Heart lipidome (positive-ion mode) of wild-type and Chchd10 S55L knock-in mice on control or high-fat diet

Mouse hearts were profiled by reversed-phase LC-MS lipidomics in positive-ion mode. Mice carried either wild-type Chchd10 or a heterozygous S55L knock-in, equivalent to the human pathogenic S59L mutation. The mutation makes the mitochondrial protein CHCHD10 aggregate and causes a fatal cardiomyopathy with a mitochondrial integrated stress response and a shift from fatty acid oxidation towards glycolysis. Mice of both genotypes were fed a control diet (10% fat) or a high-fat diet (60% fat) from in utero to 75 days of age.

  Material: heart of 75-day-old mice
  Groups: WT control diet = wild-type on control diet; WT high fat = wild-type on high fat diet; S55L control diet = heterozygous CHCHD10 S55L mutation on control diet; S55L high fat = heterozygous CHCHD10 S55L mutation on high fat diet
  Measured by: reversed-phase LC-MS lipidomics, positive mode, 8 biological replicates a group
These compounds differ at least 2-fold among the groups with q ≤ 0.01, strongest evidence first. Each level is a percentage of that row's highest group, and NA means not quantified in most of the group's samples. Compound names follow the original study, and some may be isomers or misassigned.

  PI 36:1 [WT control diet = 11, WT high fat = 10, S55L control diet = 100, S55L high fat = 29]
  BMP 36:3 [WT control diet = 12, WT high fat = 20, S55L control diet = 100, S55L high fat = 61]
  PE 32:1 [WT control diet = 29, WT high fat = 15, S55L control diet = 100, S55L high fat = 16]
  BMP 36:4 [WT control diet = 13, WT high fat = 26, S55L control diet = 100, S55L high fat = 82]
  DG O-34:1 [WT control diet = 14, WT high fat = 20, S55L control diet = 100, S55L high fat = 48]
  PC 38:7 [WT control diet = 100, WT high fat = 28, S55L control diet = 27, S55L high fat = 11]
  PE 34:3 [WT control diet = 31, WT high fat = 14, S55L control diet = 100, S55L high fat = 29]
  PE 34:1 [WT control diet = 30, WT high fat = 24, S55L control diet = 100, S55L high fat = 39]
  PE 35:2 [WT control diet = 17, WT high fat = 16, S55L control diet = 100, S55L high fat = 61]
  SM 42:2;3O [WT control diet = 34, WT high fat = 100, S55L control diet = 24, S55L high fat = 89]
  PE 34:2 [WT control diet = 20, WT high fat = 27, S55L control diet = 100, S55L high fat = 49]
  PC 37:3 [WT control diet = 21, WT high fat = 28, S55L control diet = 100, S55L high fat = 47]
  PI 38:2 [WT control diet = 20, WT high fat = 58, S55L control diet = 78, S55L high fat = 100]
  PI 38:3 [WT control diet = 21, WT high fat = 35, S55L control diet = 100, S55L high fat = 57]
  PE O-34:1 [WT control diet = 33, WT high fat = 26, S55L control diet = 100, S55L high fat = 44]
  DG 42:8 [WT control diet = 74, WT high fat = 100, S55L control diet = 20, S55L high fat = 40]
  PE O-41:8 [WT control diet = 100, WT high fat = 44, S55L control diet = 27, S55L high fat = 22]
  PE 40:3 [WT control diet = 47, WT high fat = 33, S55L control diet = 100, S55L high fat = 45]
  BMP 36:2 [WT control diet = 21, WT high fat = 29, S55L control diet = 100, S55L high fat = 46]
  SM 40:0;O3 [WT control diet = 40, WT high fat = 100, S55L control diet = 34, S55L high fat = 85]
  PC 38:2 [WT control diet = 32, WT high fat = 87, S55L control diet = 64, S55L high fat = 100]
  PE 42:1 [WT control diet = 100, WT high fat = 36, S55L control diet = 70, S55L high fat = 33]
  HexCer 41:1;O2 [WT control diet = 40, WT high fat = 31, S55L control diet = 100, S55L high fat = 59]
  PC O-41:8 [WT control diet = 100, WT high fat = 85, S55L control diet = 24, S55L high fat = 36]
  PC 40:9 [WT control diet = 100, WT high fat = 82, S55L control diet = 31, S55L high fat = 29]
  PC O-40:10 [WT control diet = 100, WT high fat = 65, S55L control diet = 30, S55L high fat = 25]
  PC 39:3 [WT control diet = 28, WT high fat = 23, S55L control diet = 100, S55L high fat = 36]
  SM 34:0;O3 [WT control diet = 48, WT high fat = 100, S55L control diet = 34, S55L high fat = 71]
  HexCer 42:2;O2 [WT control diet = 41, WT high fat = 28, S55L control diet = 100, S55L high fat = 52]
  PS 36:2 [WT control diet = 35, WT high fat = 42, S55L control diet = 92, S55L high fat = 100]
  PC 39:6 [WT control diet = 100, WT high fat = 64, S55L control diet = 33, S55L high fat = 28]
  PC 40:7 [WT control diet = 100, WT high fat = 64, S55L control diet = 42, S55L high fat = 29]
  PE 40:8 [WT control diet = 100, WT high fat = 96, S55L control diet = 32, S55L high fat = 38]
  PE 42:6 [WT control diet = 48, WT high fat = 30, S55L control diet = 100, S55L high fat = 32]
  PC O-38:3 [WT control diet = 66, WT high fat = 45, S55L control diet = 100, S55L high fat = 39]
  PE O-41:7 [WT control diet = 100, WT high fat = 76, S55L control diet = 33, S55L high fat = 42]
  Cer 41:4;O3 [WT control diet = 27, WT high fat = 54, S55L control diet = 100, S55L high fat = 77]
  PC O-40:8 [WT control diet = 100, WT high fat = 75, S55L control diet = 32, S55L high fat = 33]
  PE 41:6 [WT control diet = 100, WT high fat = 48, S55L control diet = 92, S55L high fat = 35]
  PC O-41:7 [WT control diet = 81, WT high fat = 100, S55L control diet = 33, S55L high fat = 60]
  PI 40:7 [WT control diet = 100, WT high fat = 49, S55L control diet = 59, S55L high fat = 30]
  PI 37:2 [WT control diet = 36, WT high fat = 26, S55L control diet = 100, S55L high fat = 41]
  PS 42:2 [WT control diet = 100, WT high fat = 54, S55L control diet = 68, S55L high fat = 42]
  PI 36:5 [WT control diet = 58, WT high fat = 37, S55L control diet = 100, S55L high fat = 38]
  PI 38:1 [WT control diet = 37, WT high fat = 35, S55L control diet = 100, S55L high fat = 48]
  PE P-42:4 [WT control diet = 59, WT high fat = 100, S55L control diet = 39, S55L high fat = 72]
  PI 38:6 [WT control diet = 100, WT high fat = 72, S55L control diet = 36, S55L high fat = 34]
  PC 40:8 [WT control diet = 100, WT high fat = 80, S55L control diet = 35, S55L high fat = 34]
  PI 36:4 [WT control diet = 76, WT high fat = 59, S55L control diet = 100, S55L high fat = 44]
  PC O-40:9 [WT control diet = 100, WT high fat = 76, S55L control diet = 41, S55L high fat = 36]
  DG 42:4 [WT control diet = 100, WT high fat = 69, S55L control diet = 34, S55L high fat = 38]
  PS 41:6 [WT control diet = 95, WT high fat = 40, S55L control diet = 100, S55L high fat = 42]
  PE 44:12 [WT control diet = 100, WT high fat = 61, S55L control diet = 44, S55L high fat = 36]
  Cer 42:3;O2 [WT control diet = 42, WT high fat = 36, S55L control diet = 100, S55L high fat = 82]
  PC 38:6 [WT control diet = 100, WT high fat = 84, S55L control diet = 41, S55L high fat = 44]
  DG 42:5 [WT control diet = 100, WT high fat = 94, S55L control diet = 34, S55L high fat = 51]
  PE 40:4 [WT control diet = 48, WT high fat = 82, S55L control diet = 71, S55L high fat = 100]
  PE P-34:1 [WT control diet = 54, WT high fat = 43, S55L control diet = 100, S55L high fat = 70]
  DG 42:9 [WT control diet = 100, WT high fat = 85, S55L control diet = 37, S55L high fat = 30]
  PC 38:3 [WT control diet = 44, WT high fat = 56, S55L control diet = 100, S55L high fat = 84]
  PE P-42:5 [WT control diet = 72, WT high fat = 100, S55L control diet = 41, S55L high fat = 63]
  PI 39:4 [WT control diet = 74, WT high fat = 37, S55L control diet = 100, S55L high fat = 45]
  SM 36:2;O2 [WT control diet = 34, WT high fat = 52, S55L control diet = 62, S55L high fat = 100]
  PS 42:1 [WT control diet = 100, WT high fat = 45, S55L control diet = 65, S55L high fat = 45]
  PE 40:7 [WT control diet = 100, WT high fat = 78, S55L control diet = 53, S55L high fat = 50]
  LPC 20:0 [WT control diet = 32, WT high fat = 26, S55L control diet = 100, S55L high fat = 43]
  LPC 21:0 [WT control diet = 53, WT high fat = 38, S55L control diet = 100, S55L high fat = 55]
  HexCer 42:1;O2 [WT control diet = 46, WT high fat = 43, S55L control diet = 100, S55L high fat = 65]
  LPC 16:1 [WT control diet = 100, WT high fat = 60, S55L control diet = 38, S55L high fat = 23]
  PC O-40:6 [WT control diet = 88, WT high fat = 100, S55L control diet = 38, S55L high fat = 52]
  PE 42:5 [WT control diet = 46, WT high fat = 38, S55L control diet = 100, S55L high fat = 46]
  PS 41:5 [WT control diet = 90, WT high fat = 64, S55L control diet = 100, S55L high fat = 41]
  DG O-38:6 [WT control diet = 39, WT high fat = 46, S55L control diet = 100, S55L high fat = 59]
  Cer 41:2;O2 [WT control diet = 49, WT high fat = 45, S55L control diet = 100, S55L high fat = 64]
  DG 42:7 [WT control diet = 100, WT high fat = 67, S55L control diet = 32, S55L high fat = 37]
  PC 39:4 [WT control diet = 75, WT high fat = 45, S55L control diet = 100, S55L high fat = 48]
  PE P-36:2 [WT control diet = 50, WT high fat = 100, S55L control diet = 45, S55L high fat = 82]
  PC O-40:5 [WT control diet = 54, WT high fat = 100, S55L control diet = 49, S55L high fat = 60]
  PS 38:6 [WT control diet = 64, WT high fat = 45, S55L control diet = 100, S55L high fat = 49]
  DG 36:4 [WT control diet = 54, WT high fat = 100, S55L control diet = 29, S55L high fat = 71]
  LPE 20:0 [WT control diet = 37, WT high fat = 30, S55L control diet = 100, S55L high fat = 44]
  PC 40:5 [WT control diet = 100, WT high fat = 82, S55L control diet = 51, S55L high fat = 49]
  PE 42:10 [WT control diet = 100, WT high fat = 92, S55L control diet = 58, S55L high fat = 47]
  PE O-34:2 [WT control diet = 44, WT high fat = 45, S55L control diet = 100, S55L high fat = 67]
  Cer 42:4;O2 [WT control diet = 43, WT high fat = 52, S55L control diet = 78, S55L high fat = 100]
  DG 42:1 [WT control diet = 100, WT high fat = 59, S55L control diet = 49, S55L high fat = 46]
  DG 38:5 [WT control diet = 65, WT high fat = 100, S55L control diet = 45, S55L high fat = 63]
  HexCer 34:1;O2 [WT control diet = 44, WT high fat = 56, S55L control diet = 100, S55L high fat = 84]
  PC 32:2 [WT control diet = 60, WT high fat = 65, S55L control diet = 100, S55L high fat = 45]
  PC 32:4 [WT control diet = 39, WT high fat = 63, S55L control diet = 55, S55L high fat = 100]
  Cer 36:1;O2 [WT control diet = 70, WT high fat = 100, S55L control diet = 46, S55L high fat = 96]
  DG O-40:6 [WT control diet = 45, WT high fat = 86, S55L control diet = 83, S55L high fat = 100]
  DG 42:6 [WT control diet = 100, WT high fat = 99, S55L control diet = 47, S55L high fat = 59]
  Cer 35:1;O2 [WT control diet = 70, WT high fat = 100, S55L control diet = 46, S55L high fat = 83]
  DG 40:3 [WT control diet = 86, WT high fat = 100, S55L control diet = 49, S55L high fat = 71]

Bis(monoacylglycero)phosphate species BMP 36:2, 36:3 and 36:4 are highest in mutant hearts on the control diet and lower in mutant hearts on the high-fat diet. BMP is a lysosomal lipid and a structural isomer of phosphatidylglycerol, so its assignment depends on fragmentation. Several highly unsaturated phosphatidylcholines, such as PC 38:7, PC 40:9 and PC O-41:8, peak in wild-type hearts on the control diet and are lower in both the mutant and the high-fat groups.